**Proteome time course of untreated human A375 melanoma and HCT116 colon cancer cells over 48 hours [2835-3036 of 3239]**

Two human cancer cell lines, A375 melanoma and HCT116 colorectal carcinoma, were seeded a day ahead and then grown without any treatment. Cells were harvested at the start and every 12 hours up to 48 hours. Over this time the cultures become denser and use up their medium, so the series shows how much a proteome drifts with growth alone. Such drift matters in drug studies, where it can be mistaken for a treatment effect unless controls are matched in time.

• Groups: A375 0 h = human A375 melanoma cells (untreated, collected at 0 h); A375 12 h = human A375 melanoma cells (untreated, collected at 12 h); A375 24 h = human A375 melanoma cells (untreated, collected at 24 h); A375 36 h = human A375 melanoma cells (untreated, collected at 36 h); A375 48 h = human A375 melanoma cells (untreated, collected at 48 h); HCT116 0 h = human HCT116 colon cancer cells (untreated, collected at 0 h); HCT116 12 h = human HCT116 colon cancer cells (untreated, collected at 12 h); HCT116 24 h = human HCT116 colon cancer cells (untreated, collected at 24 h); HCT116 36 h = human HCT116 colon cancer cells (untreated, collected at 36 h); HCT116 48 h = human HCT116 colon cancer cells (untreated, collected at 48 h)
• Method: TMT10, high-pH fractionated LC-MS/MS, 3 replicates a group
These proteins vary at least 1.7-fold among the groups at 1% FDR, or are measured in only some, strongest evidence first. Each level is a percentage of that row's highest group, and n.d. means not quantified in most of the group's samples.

| symbol | protein name | A375 0 h | A375 12 h | A375 24 h | A375 36 h | A375 48 h | HCT116 0 h | HCT116 12 h | HCT116 24 h | HCT116 36 h | HCT116 48 h |
| --- | --- | --- | --- | --- | --- | --- | --- | --- | --- | --- | --- |
| GRB7 | Growth factor receptor-bound protein 7 | 66 | 49 | 39 | 43 | 43 | 88 | 82 | 88 | 93 | 100 |
| AMN1 | Protein AMN1 homolog | 62 | 50 | 54 | 57 | 55 | 75 | 78 | 67 | 92 | 100 |
| ZNRD2 | Protein ZNRD2 | 100 | 100 | 84 | 76 | 78 | 80 | 70 | 62 | 60 | 53 |
| GNA12 | Guanine nucleotide-binding protein subunit alpha-12 | 63 | 69 | 59 | 62 | 58 | 81 | 92 | 91 | 100 | 96 |
| FBXO42 | F-box only protein 42 | 81 | 67 | 57 | 55 | 51 | 97 | 100 | 82 | 87 | 84 |
| SMARCD3 | SWI/SNF-related matrix-associated actin-dependent regulator of chromatin subfamily D member 3 | 57 | 60 | 73 | 81 | 95 | 88 | 90 | 100 | 96 | 96 |
| DEPDC1 | DEP domain-containing protein 1A | 69 | 68 | 69 | 65 | 57 | 85 | 85 | 100 | 96 | 92 |
| CMIP | C-Maf-inducing protein | 50 | 52 | 57 | 61 | 59 | 76 | 100 | 90 | 88 | 87 |
| SGO2 | Shugoshin 2 | 78 | 71 | 66 | 58 | 52 | 95 | 93 | 100 | 98 | 90 |
| EIF4EBP1 | Eukaryotic translation initiation factor 4E-binding protein 1 | 72 | 63 | 58 | 88 | 100 | 42 | 48 | 46 | 46 | 55 |
| CDC42BPG | Serine/threonine-protein kinase MRCK gamma | 39 | 53 | 33 | 30 | 34 | 93 | 90 | 82 | 86 | 100 |
| QPCTL | Glutaminyl-peptide cyclotransferase-like protein | 100 | 70 | 61 | 67 | 71 | 82 | 65 | 49 | 53 | 52 |
| SELENOI | Ethanolaminephosphotransferase 1 | 41 | 58 | 83 | 80 | 75 | 45 | 67 | 82 | 100 | 87 |
| TPP1 | Tripeptidyl-peptidase 1 | 51 | 50 | 56 | 63 | 84 | 85 | 81 | 77 | 86 | 100 |
| UQCRH/UQCRHL | Cytochrome b-c1 complex subunit 6, mitochondrial | 75 | 75 | 45 | 58 | 59 | 100 | 88 | 68 | 74 | 80 |
| ZNF629 | Zinc finger protein 629 | 62 | 57 | 58 | 60 | 64 | 94 | 84 | 92 | 95 | 100 |
| UPF3A | Regulator of nonsense transcripts 3A | 59 | 78 | 85 | 82 | 100 | 53 | 67 | 66 | 64 | 68 |
| TMEM132A | Transmembrane protein 132A | 50 | 49 | 43 | 45 | 44 | 85 | 73 | 85 | 86 | 100 |
| TMEM208 | Transmembrane protein 208 | 72 | 81 | 97 | 100 | 92 | 50 | 53 | 60 | 61 | 63 |
| TMEM126B | Complex I assembly factor TMEM126B, mitochondrial | 57 | 67 | 74 | 71 | 75 | 72 | 83 | 96 | 100 | 95 |
| MRPS14 | Small ribosomal subunit protein uS14m | 47 | 55 | 78 | 77 | 85 | 51 | 80 | 91 | 88 | 100 |
| SEZ6L2 | Seizure 6-like protein 2 | 57 | 60 | 69 | 80 | 88 | 78 | 80 | 84 | 88 | 100 |
| RBMS1 | RNA-binding motif, single-stranded-interacting protein 1 | 94 | 90 | 99 | 97 | 100 | 52 | 59 | 59 | 58 | 56 |
| TAB3 | TGF-beta-activated kinase 1 and MAP3K7-binding protein 3 | 100 | 99 | 100 | 96 | 95 | 55 | 65 | 55 | 57 | 59 |
| LDHB | L-lactate dehydrogenase B chain | 57 | 59 | 66 | 82 | 52 | 78 | 70 | 100 | 61 | 87 |
| PLCB1 | 1-phosphatidylinositol 4,5-bisphosphate phosphodiesterase beta-1 | 81 | 79 | 83 | 83 | 100 | 32 | 31 | 30 | 29 | 32 |
| U2AF1 | Splicing factor U2AF 35 kDa subunit | 59 | 63 | 69 | 74 | 57 | 74 | 76 | 100 | 68 | 78 |
| PSMA6 | Proteasome subunit alpha type-6 | 70 | 84 | 73 | 100 | 53 | 69 | 64 | 79 | 76 | 81 |
| MOSPD2 | Motile sperm domain-containing protein 2 | 93 | 81 | 76 | 87 | 100 | 86 | 70 | 48 | 52 | 49 |
| ACAD8 | Isobutyryl-CoA dehydrogenase, mitochondrial | 58 | 64 | 76 | 78 | 95 | 80 | 85 | 84 | 93 | 100 |
| CHRAC1 | Chromatin accessibility complex protein 1 | 63 | 75 | 65 | 63 | 56 | 90 | 95 | 99 | 96 | 100 |
| FASTKD1 | FAST kinase domain-containing protein 1, mitochondrial | 50 | 49 | 49 | 56 | 50 | 98 | 100 | 94 | 94 | 95 |
| GPRIN1 | G protein-regulated inducer of neurite outgrowth 1 | 70 | 77 | 61 | 65 | 57 | 86 | 91 | 93 | 100 | 100 |
| LSM11 | U7 snRNA-associated Sm-like protein LSm11 | 90 | 98 | 98 | 92 | 100 | 57 | 59 | 59 | 63 | 63 |
| DENND11 | DENN domain-containing protein 11 | 49 | 56 | 61 | 77 | 64 | 64 | 79 | 89 | 90 | 100 |
| TCEANC2 | Transcription elongation factor A N-terminal and central domain-containing protein 2 | 98 | 100 | 91 | 87 | 81 | 57 | 62 | 65 | 59 | 69 |
| SLC35F2 | Solute carrier family 35 member F2 | 66 | 52 | 63 | 54 | 47 | 100 | 100 | 98 | 93 | 90 |
| GUSB | Beta-glucuronidase | 66 | 66 | 74 | 81 | 100 | 58 | 56 | 59 | 61 | 67 |
| ROMO1 | Reactive oxygen species modulator 1 | 40 | 60 | 100 | 92 | 68 | 35 | 39 | 54 | 62 | 57 |
| YPEL5 | Protein yippee-like 5 | 55 | 62 | 82 | 84 | 100 | 57 | 59 | 62 | 65 | 70 |
| MRPS10 | Small ribosomal subunit protein uS10m | 49 | 46 | 63 | 63 | 68 | 79 | 75 | 93 | 100 | 100 |
| STK25 | Serine/threonine-protein kinase 25 | 60 | 57 | 54 | 60 | 65 | 100 | 93 | 87 | 86 | 85 |
| LEPROT | Leptin receptor gene-related protein | 68 | 76 | 83 | 90 | 100 | 44 | 59 | 63 | 55 | 52 |
| ZBTB41 | Zinc finger and BTB domain-containing protein 41 | 56 | 67 | 69 | 75 | 79 | 77 | 85 | 90 | 99 | 100 |
| EEF2 | Elongation factor 2 | 70 | 72 | 61 | 67 | 49 | 87 | 85 | 100 | 73 | 84 |
| GID4 | Glucose-induced degradation protein 4 homolog | 85 | 83 | 100 | 93 | 85 | 52 | 56 | 67 | 67 | 59 |
| CERK | Ceramide kinase | 55 | 41 | 46 | 40 | 47 | 72 | 100 | 98 | 90 | 83 |
| LIPE | Hormone-sensitive lipase | 50 | 60 | 48 | 56 | 54 | 79 | 92 | 83 | 98 | 100 |
| MAOA | Amine oxidase [flavin-containing] A | 58 | 57 | 60 | 63 | 70 | 75 | 77 | 73 | 82 | 100 |
| NAV1 | Neuron navigator 1 | 100 | 79 | 33 | 39 | 34 | 73 | 48 | 33 | 40 | 36 |
| DPP7 | Dipeptidyl peptidase 2 | 61 | 60 | 54 | 62 | 85 | 94 | 89 | 83 | 88 | 100 |
| ZNHIT2 | Zinc finger HIT domain-containing protein 2 | 100 | 94 | 92 | 92 | 95 | 72 | 65 | 60 | 62 | 58 |
| HNRNPL | Heterogeneous nuclear ribonucleoprotein L | 56 | 72 | 73 | 100 | 62 | 55 | 58 | 80 | 70 | 80 |
| EEF1B2 | Elongation factor 1-beta | 60 | 59 | 56 | 54 | 53 | 92 | 100 | 94 | 87 | 88 |
| NUDT18 | 8-oxo-dGDP phosphatase NUDT18 | 58 | 47 | 41 | 45 | 45 | 73 | 100 | 52 | 60 | 58 |
| TPD52 | Tumor protein D52 | 47 | 58 | 46 | 46 | 53 | 72 | 100 | 72 | 80 | 80 |
| CTNNBIP1 | Beta-catenin-interacting protein 1 | 70 | 84 | 100 | 78 | 69 | 39 | 61 | 43 | 51 | 73 |
| PIP4K2C | Phosphatidylinositol 5-phosphate 4-kinase type-2 gamma | 42 | 44 | 41 | 40 | 41 | 100 | 52 | 46 | 50 | 49 |
| TMPPE | Transmembrane protein with metallophosphoesterase domain | 100 | 92 | 86 | 87 | 91 | 66 | 67 | 58 | 54 | 52 |
| ING4 | Inhibitor of growth protein 4 | 76 | 86 | 100 | 93 | 93 | 45 | 42 | 62 | 65 | 71 |
| ARHGEF3 | Rho guanine nucleotide exchange factor 3 | 48 | 52 | 47 | 54 | 55 | 64 | 99 | 100 | 92 | 98 |
| TMEM131L | Transmembrane protein 131-like | 64 | 55 | 50 | 50 | 50 | 100 | 91 | 81 | 86 | 82 |
| BORCS6 | BLOC-1-related complex subunit 6 | 70 | 76 | 79 | 83 | 100 | 61 | 59 | 56 | 60 | 69 |
| SKP2 | S-phase kinase-associated protein 2 | 100 | 82 | 67 | 56 | 49 | 70 | 66 | 55 | 56 | 49 |
| MCEE | Methylmalonyl-CoA epimerase, mitochondrial | 55 | 66 | 52 | 50 | 60 | 74 | 100 | 73 | 69 | 85 |
| TOP1MT | DNA topoisomerase I, mitochondrial | 55 | 53 | 66 | 54 | 51 | 83 | 89 | 88 | 86 | 100 |
| MFHAS1 | Malignant fibrous histiocytoma-amplified sequence 1 | 64 | 52 | 52 | 45 | 44 | 100 | 98 | 83 | 83 | 95 |
| SEC14L4 | SEC14-like protein 4 | 59 | 55 | 58 | 60 | 74 | 72 | 72 | 79 | 89 | 100 |
| PIK3AP1 | Phosphoinositide 3-kinase adapter protein 1 | 53 | 53 | 46 | 42 | 49 | 93 | 100 | 73 | 87 | 84 |
| CEP44 | Centrosomal protein of 44 kDa | 67 | 90 | 67 | 56 | 68 | 100 | 56 | 56 | 49 | 40 |
| SLC2A1 | Solute carrier family 2, facilitated glucose transporter member 1 | 83 | 67 | 60 | 53 | 39 | 100 | 92 | 82 | 77 | 76 |
| NRCAM | Neuronal cell adhesion molecule | 61 | 66 | 73 | 84 | 100 | 54 | 45 | 44 | 40 | 38 |
| NR2F1 | COUP transcription factor 1 | 63 | 55 | 51 | 47 | 36 | 84 | 88 | 75 | 82 | 100 |
| ATP5F1E/ATP5F1EP2 | ATP synthase F(1) complex subunit epsilon, mitochondrial | 55 | 54 | 63 | 64 | 69 | 65 | 77 | 100 | 72 | 81 |
| DDX11 | ATP-dependent DNA helicase DDX11 | 76 | 78 | 63 | 57 | 49 | 100 | 96 | 94 | 90 | 83 |
| ELAC1 | Zinc phosphodiesterase ELAC protein 1 | 56 | 73 | 72 | 65 | 73 | 87 | 93 | 98 | 100 | 98 |
| CPE | Carboxypeptidase E | 30 | 64 | 45 | 53 | 63 | 44 | 59 | 65 | 57 | 100 |
| METTL1 | tRNA (guanine-N(7)-)-methyltransferase | 97 | 62 | 48 | 48 | 50 | 100 | 59 | 47 | 51 | 48 |
| ACBD6 | Acyl-CoA-binding domain-containing protein 6 | 88 | 65 | 51 | 51 | 50 | 100 | 74 | 66 | 65 | 56 |
| NENF | Neudesin | 93 | 100 | 94 | 89 | 96 | 80 | 78 | 50 | 58 | 69 |
| ALG6 | Dolichyl pyrophosphate Man9GlcNAc2 alpha-1,3-glucosyltransferase | 92 | 66 | 54 | 53 | 61 | 100 | 81 | 58 | 64 | 64 |
| FAM98C | Protein FAM98C | 47 | 44 | 51 | 52 | 60 | 72 | 100 | 75 | 73 | 73 |
| TMCC3 | Transmembrane and coiled-coil domain protein 3 | 50 | 60 | 55 | 61 | 58 | 64 | 71 | 88 | 87 | 100 |
| EEIG2 | EEIG family member 2 | 57 | 65 | 68 | 72 | 72 | 72 | 71 | 89 | 96 | 100 |
| JADE3 | Protein Jade-3 | 73 | 68 | 64 | 61 | 57 | 98 | 100 | 100 | 97 | 92 |
| FBXL4 | F-box/LRR-repeat protein 4 | 37 | 61 | 77 | 57 | 91 | 56 | 81 | 85 | 80 | 100 |
| HABP4 | Intracellular hyaluronan-binding protein 4 | 57 | 57 | 59 | 58 | 57 | 79 | 79 | 85 | 91 | 100 |
| NET1 | Neuroepithelial cell-transforming gene 1 protein | 82 | 77 | 70 | 62 | 55 | 93 | 87 | 100 | 94 | 84 |
| CCT4 | T-complex protein 1 subunit delta | 65 | 70 | 72 | 75 | 54 | 79 | 71 | 100 | 67 | 83 |
| PLEKHH2 | Pleckstrin homology domain-containing family H member 2 | 62 | 77 | 80 | 83 | 90 | 46 | 61 | 61 | 65 | 100 |
| PRAME | Melanoma antigen preferentially expressed in tumors | 99 | 100 | 90 | 75 | 61 | 66 | 48 | 43 | 52 | 56 |
| POC1B | POC1 centriolar protein homolog B | 54 | 61 | 65 | 60 | 60 | 80 | 84 | 86 | 96 | 100 |
| ADRM1 | Proteasomal ubiquitin receptor ADRM1 | 92 | 100 | 55 | 78 | 50 | 82 | 59 | 90 | 62 | 76 |
| GCSH | Glycine cleavage system H protein, mitochondrial | 70 | 66 | 53 | 62 | 68 | 97 | 98 | 93 | 100 | 100 |
| TOR2A | Torsin-2A | 100 | 83 | 81 | 85 | 85 | 76 | 63 | 60 | 60 | 54 |
| CHCHD10 | Coiled-coil-helix-coiled-coil-helix domain-containing protein 10, mitochondrial | 46 | 43 | 41 | 44 | 47 | 74 | 86 | 91 | 100 | 94 |
| NDUFB4 | NADH dehydrogenase [ubiquinone] 1 beta subcomplex subunit 4 | 57 | 56 | 62 | 64 | 70 | 69 | 80 | 85 | 91 | 100 |
| CASTOR2 | Cytosolic arginine sensor for mTORC1 subunit 2 | 100 | 79 | 59 | 68 | 71 | 98 | 74 | 49 | 54 | 56 |
| LIG4 | DNA ligase 4 | 100 | 88 | 82 | 77 | 74 | 62 | 60 | 52 | 51 | 46 |
| BCAR1 | Breast cancer anti-estrogen resistance protein 1 | 92 | 99 | 100 | 90 | 74 | 60 | 67 | 60 | 56 | 57 |
| CCDC138 | Coiled-coil domain-containing protein 138 | 100 | 92 | 84 | 66 | 53 | 67 | 86 | 66 | 64 | 62 |
| SMS | Spermine synthase | 85 | 85 | 77 | 100 | 72 | 57 | 60 | 63 | 63 | 63 |
| BARGIN | Bargin | 67 | 54 | 53 | 54 | 57 | 100 | 72 | 77 | 76 | 73 |
| SH3D19 | SH3 domain-containing protein 19 | 75 | 67 | 78 | 86 | 100 | 57 | 63 | 55 | 56 | 57 |
| IDS | Iduronate 2-sulfatase | 100 | 76 | 70 | 68 | 85 | 95 | 63 | 44 | 45 | 50 |
| IFNGR1 | Interferon gamma receptor 1 | 41 | 47 | 54 | 59 | 59 | 70 | 77 | 95 | 100 | 97 |
| TMEM179B | Transmembrane protein 179B | 58 | 66 | 79 | 89 | 100 | 50 | 55 | 54 | 64 | 66 |
| COQ2 | 4-hydroxybenzoate polyprenyltransferase, mitochondrial | 70 | 66 | 59 | 56 | 55 | 84 | 100 | 86 | 85 | 74 |
| ANKRD44 | Serine/threonine-protein phosphatase 6 regulatory ankyrin repeat subunit B | 100 | 100 | 86 | 90 | 90 | 59 | 63 | 53 | 56 | 59 |
| SGO1 | Shugoshin 1 | 100 | 75 | 69 | 62 | 52 | 90 | 86 | 82 | 80 | 74 |
| MLXIP | MLX-interacting protein | 52 | 59 | 68 | 69 | 73 | 69 | 83 | 100 | 94 | 90 |
| EIF3F | Eukaryotic translation initiation factor 3 subunit F | 87 | 99 | 43 | 79 | 42 | 100 | 53 | 98 | 49 | 69 |
| GIPC1 | PDZ domain-containing protein GIPC1 | 100 | 86 | 81 | 79 | 71 | 72 | 68 | 60 | 60 | 55 |
| DCAF6 | DDB1- and CUL4-associated factor 6 | 54 | 57 | 66 | 80 | 100 | 58 | 58 | 58 | 63 | 71 |
| HDGF | Hepatoma-derived growth factor | 70 | 75 | 64 | 100 | 51 | 42 | 41 | 46 | 43 | 48 |
| ARID4A | AT-rich interactive domain-containing protein 4A | 56 | 65 | 70 | 77 | 90 | 79 | 79 | 87 | 98 | 100 |
| TOMM40L | Mitochondrial import receptor subunit TOM40B | 59 | 67 | 68 | 81 | 100 | 48 | 48 | 56 | 49 | 52 |
| KIAA1586 | E3 SUMO-protein ligase KIAA1586 | 100 | 87 | 67 | 64 | 59 | 92 | 70 | 61 | 61 | 54 |
| LRR1 | Leucine-rich repeat protein 1 | 75 | 65 | 57 | 45 | 41 | 98 | 100 | 90 | 92 | 72 |
| CDC42EP2 | Cdc42 effector protein 2 | 100 | 76 | 64 | 55 | 52 | 83 | 68 | 52 | 50 | 50 |
| MRPS2 | Small ribosomal subunit protein uS2m | 68 | 61 | 51 | 52 | 53 | 91 | 100 | 90 | 86 | 82 |
| TLE1 | Transducin-like enhancer protein 1 | 84 | 93 | 100 | 93 | 96 | 49 | 56 | 50 | 51 | 59 |
| LGALS3 | Galectin-3 | 66 | 62 | 54 | 59 | 63 | 100 | 96 | 77 | 81 | 94 |
| PRMT6 | Protein arginine N-methyltransferase 6 | 88 | 97 | 97 | 94 | 100 | 52 | 53 | 49 | 48 | 47 |
| ENKD1 | Enkurin domain-containing protein 1 | 99 | 97 | 100 | 95 | 92 | 53 | 65 | 69 | 73 | 71 |
| R3HDM2 | R3H domain-containing protein 2 | 78 | 75 | 76 | 84 | 100 | 62 | 65 | 55 | 66 | 68 |
| DNAJB14 | DnaJ homolog subfamily B member 14 | 82 | 59 | 60 | 56 | 51 | 94 | 95 | 100 | 100 | 94 |
| NEK7 | Serine/threonine-protein kinase Nek7 | 92 | 98 | 88 | 100 | 88 | 61 | 57 | 63 | 58 | 64 |
| TSPAN4 | Tetraspanin-4 | 58 | 77 | 99 | 100 | 88 | 51 | 61 | 66 | 63 | 58 |
| SIRT3 | NAD-dependent protein deacetylase sirtuin-3, mitochondrial | 49 | 52 | 54 | 58 | 64 | 88 | 80 | 81 | 88 | 100 |
| IMPACT | Protein IMPACT | 75 | 61 | 53 | 57 | 66 | 100 | 86 | 77 | 80 | 76 |
| RPP25L | Ribonuclease P protein subunit p25-like protein | 51 | 47 | 42 | 45 | 43 | 99 | 100 | 99 | 99 | 89 |
| GLMP | Glycosylated lysosomal membrane protein | 67 | 75 | 93 | 93 | 100 | 55 | 58 | 48 | 55 | 53 |
| ST3GAL1 | CMP-N-acetylneuraminate-beta-galactosamide-alpha-2,3-sialyltransferase 1 | 100 | 89 | 91 | 93 | 98 | 57 | 69 | 54 | 50 | 57 |
| UBE3D | E3 ubiquitin-protein ligase E3D | 62 | 52 | 54 | 50 | 45 | 91 | 100 | 89 | 89 | 85 |
| DNA2 | DNA replication ATP-dependent helicase/nuclease DNA2 | 100 | 91 | 76 | 65 | 53 | 95 | 91 | 81 | 81 | 71 |
| TRPM4 | Transient receptor potential cation channel subfamily M member 4 | 44 | 42 | 60 | 65 | 67 | 66 | 70 | 69 | 79 | 100 |
| USP30 | Ubiquitin carboxyl-terminal hydrolase 30 | 53 | 57 | 68 | 66 | 85 | 78 | 73 | 75 | 96 | 100 |
| ATP5MK | ATP synthase F(0) complex subunit k, mitochondrial | 52 | 65 | 81 | 83 | 80 | 58 | 83 | 92 | 89 | 100 |
| PSMG1 | Proteasome assembly chaperone 1 | 83 | 61 | 49 | 48 | 46 | 100 | 72 | 76 | 76 | 69 |
| MAPKBP1 | Mitogen-activated protein kinase-binding protein 1 | 76 | 84 | 89 | 95 | 100 | 62 | 57 | 60 | 68 | 72 |
| NR1H2 | Oxysterols receptor LXR-beta | 100 | 79 | 77 | 72 | 68 | 64 | 56 | 41 | 49 | 48 |
| RNF130 | E3 ubiquitin-protein ligase RNF130 | 83 | 78 | 41 | 47 | 49 | 86 | 100 | 51 | 60 | 57 |
| OSBPL10 | Oxysterol-binding protein-related protein 10 | 76 | 83 | 87 | 86 | 100 | 52 | 60 | 53 | 54 | 56 |
| KDM5A | Lysine-specific demethylase 5A | 100 | 95 | 93 | 86 | 84 | 63 | 61 | 58 | 61 | 61 |
| CAPRIN1 | Caprin-1 | 57 | 68 | 76 | 69 | 50 | 60 | 74 | 100 | 82 | 90 |
| NPAS2 | Neuronal PAS domain-containing protein 2 | 83 | 97 | 97 | 100 | 86 | 53 | 60 | 51 | 55 | 50 |
| RNF13 | E3 ubiquitin-protein ligase RNF13 | 64 | 75 | 86 | 100 | 96 | 50 | 51 | 54 | 60 | 68 |
| MROH1 | Maestro heat-like repeat-containing protein family member 1 | 59 | 55 | 40 | 40 | 46 | 100 | 92 | 68 | 77 | 92 |
| DHRS3 | Short-chain dehydrogenase/reductase 3 | 70 | 78 | 88 | 89 | 100 | 47 | 58 | 79 | 82 | 76 |
| REXO1 | RNA exonuclease 1 homolog | 59 | 62 | 61 | 54 | 56 | 80 | 91 | 100 | 93 | 82 |
| MTMR9 | Myotubularin-related protein 9 | 90 | 92 | 95 | 96 | 100 | 69 | 65 | 61 | 57 | 58 |
| CCT2 | T-complex protein 1 subunit beta | 73 | 72 | 67 | 75 | 49 | 91 | 79 | 100 | 63 | 80 |
| RIPK2 | Receptor-interacting serine/threonine-protein kinase 2 | 65 | 60 | 55 | 54 | 57 | 94 | 98 | 100 | 100 | 91 |
| ATP9A | Probable phospholipid-transporting ATPase IIA | 67 | 65 | 69 | 78 | 100 | 59 | 55 | 50 | 54 | 54 |
| PPP2R3B | Serine/threonine-protein phosphatase 2A regulatory subunit B'' subunit beta | 82 | 89 | 84 | 100 | 84 | 59 | 66 | 54 | 60 | 55 |
| CDK17 | Cyclin-dependent kinase 17 | 51 | 60 | 100 | 81 | 99 | 54 | 54 | 52 | 67 | 69 |
| ANTXR1 | Anthrax toxin receptor 1 | 57 | 67 | 81 | 80 | 85 | 64 | 73 | 84 | 93 | 100 |
| KRAS | GTPase KRas | 48 | 51 | 60 | 55 | 53 | 74 | 81 | 90 | 85 | 100 |
| PAIP2 | Polyadenylate-binding protein-interacting protein 2 | 100 | 95 | 48 | 74 | 51 | 78 | 69 | 58 | 61 | 71 |
| RPS6KB1 | Ribosomal protein S6 kinase beta-1 | 56 | 56 | 60 | 59 | 68 | 82 | 74 | 88 | 91 | 100 |
| PSAP | Prosaposin | 68 | 61 | 78 | 78 | 100 | 72 | 63 | 53 | 61 | 74 |
| DONSON | Protein downstream neighbor of Son | 61 | 66 | 69 | 51 | 47 | 100 | 82 | 70 | 55 | 53 |
| ARRDC1 | Arrestin domain-containing protein 1 | 47 | 50 | 52 | 53 | 59 | 85 | 85 | 84 | 89 | 100 |
| PTPRG | Receptor-type tyrosine-protein phosphatase gamma | 55 | 53 | 54 | 60 | 66 | 100 | 74 | 67 | 72 | 77 |
| VPS26B | Vacuolar protein sorting-associated protein 26B | 72 | 83 | 100 | 100 | 98 | 50 | 62 | 68 | 67 | 69 |
| HSPE1-MOB4 | 10 kDa heat shock protein, mitochondrial | 44 | 45 | 45 | 53 | 37 | 91 | 38 | 100 | 46 | 80 |
| GAB1 | GRB2-associated-binding protein 1 | 60 | 82 | 93 | 100 | 100 | 40 | 49 | 50 | 72 | 80 |
| PEX11B | Peroxisomal membrane protein 11B | 68 | 72 | 72 | 85 | 100 | 55 | 69 | 53 | 57 | 66 |
| PRAG1 | Inactive tyrosine-protein kinase PRAG1 | 60 | 43 | 43 | 45 | 51 | 100 | 92 | 78 | 83 | 75 |
| CAMK2D | Calcium/calmodulin-dependent protein kinase type II subunit delta | 47 | 47 | 52 | 53 | 63 | 78 | 80 | 83 | 90 | 100 |
| GJC1 | Gap junction gamma-1 protein | 62 | 63 | 76 | 69 | 56 | 71 | 85 | 100 | 97 | 88 |
| MFSD14A | Hippocampus abundant transcript 1 protein | 56 | 47 | 55 | 49 | 56 | 100 | 90 | 82 | 90 | 77 |
| FBXL20 | F-box/LRR-repeat protein 20 | 58 | 64 | 80 | 81 | 100 | 42 | 51 | 49 | 54 | 55 |
| ZDHHC21 | Palmitoyltransferase ZDHHC21 | 99 | 100 | 92 | 98 | 90 | 49 | 41 | 54 | 60 | 50 |
| RPL7L1 | Ribosomal protein uL30-like | 68 | 69 | 64 | 55 | 52 | 82 | 100 | 76 | 70 | 60 |
| CDK5RAP3 | CDK5 regulatory subunit-associated protein 3 | 55 | 55 | 55 | 54 | 59 | 90 | 92 | 94 | 100 | 95 |
| RTN4 | Reticulon-4 | 72 | 81 | 94 | 100 | 90 | 57 | 70 | 74 | 69 | 68 |
| MEX3D | RNA-binding protein MEX3D | 64 | 53 | 49 | 50 | 47 | 100 | 91 | 84 | 83 | 86 |
| RCC2 | Protein RCC2 | 84 | 100 | 68 | 100 | 68 | 64 | 56 | 73 | 63 | 70 |
| KLHL20 | Kelch-like protein 20 | 100 | 71 | 67 | 68 | 63 | 94 | 77 | 58 | 57 | 47 |
| PISD | Phosphatidylserine decarboxylase proenzyme, mitochondrial | 64 | 60 | 53 | 53 | 56 | 94 | 100 | 93 | 93 | 92 |
| RCBTB1 | RCC1 and BTB domain-containing protein 1 | 42 | 46 | 58 | 59 | 85 | 69 | 73 | 81 | 92 | 100 |
| MRPL45 | Large ribosomal subunit protein mL45 | 56 | 68 | 75 | 76 | 83 | 71 | 81 | 99 | 99 | 100 |
| MARCKS | Myristoylated alanine-rich C-kinase substrate | 60 | 57 | 60 | 100 | 90 | 56 | 59 | 69 | 73 | 84 |
| THG1L | Probable tRNA(His) guanylyltransferase | 89 | 66 | 52 | 50 | 51 | 100 | 81 | 72 | 70 | 62 |
| EEF1AKMT4/EEF1AKMT4-ECE2 | EEF1A lysine methyltransferase 4 | 54 | 60 | 59 | 55 | 60 | 91 | 100 | 94 | 91 | 95 |
| SCARA5 | Scavenger receptor class A member 5 | 65 | 63 | 84 | 86 | 100 | 64 | 55 | 57 | 53 | 49 |
| ABHD13 | Protein ABHD13 | 95 | 80 | 63 | 66 | 64 | 100 | 86 | 53 | 56 | 52 |
| IRF2BPL | Probable E3 ubiquitin-protein ligase IRF2BPL | 64 | 63 | 75 | 81 | 100 | 57 | 58 | 65 | 68 | 74 |
| PDGFRB | Platelet-derived growth factor receptor beta | 46 | 56 | 78 | 77 | 74 | 56 | 74 | 97 | 81 | 100 |
| CETN3 | Centrin-3 | 100 | 75 | 44 | 49 | 56 | 78 | 70 | 64 | 54 | 61 |
| MOB4 | MOB-like protein phocein | 89 | 62 | 50 | 51 | 51 | 100 | 72 | 48 | 53 | 48 |
| ERF | ETS domain-containing transcription factor ERF | 95 | 67 | 45 | 46 | 42 | 100 | 69 | 58 | 64 | 57 |
| WDR19 | WD repeat-containing protein 19 | 83 | 81 | 88 | 93 | 100 | 68 | 54 | 49 | 48 | 53 |
| HSPG2 | Basement membrane-specific heparan sulfate proteoglycan core protein | 58 | 69 | 94 | 97 | 96 | 50 | 72 | 84 | 86 | 100 |
| PLEKHA7 | Pleckstrin homology domain-containing family A member 7 | 72 | 67 | 58 | 59 | 57 | 92 | 88 | 82 | 87 | 100 |
| KIAA0319L | Dyslexia-associated protein KIAA0319-like protein | 60 | 67 | 73 | 79 | 100 | 58 | 62 | 58 | 62 | 75 |
| EHD4 | EH domain-containing protein 4 | 100 | 95 | 83 | 73 | 58 | 60 | 61 | 57 | 56 | 56 |
| EFNB2 | Ephrin-B2 | 71 | 72 | 52 | 55 | 56 | 100 | 93 | 78 | 80 | 73 |
| TMEM39A | Transmembrane protein 39A | 55 | 64 | 81 | 76 | 97 | 66 | 63 | 95 | 98 | 100 |
| RASSF7 | Ras association domain-containing protein 7 | 56 | 65 | 67 | 67 | 74 | 69 | 91 | 91 | 93 | 100 |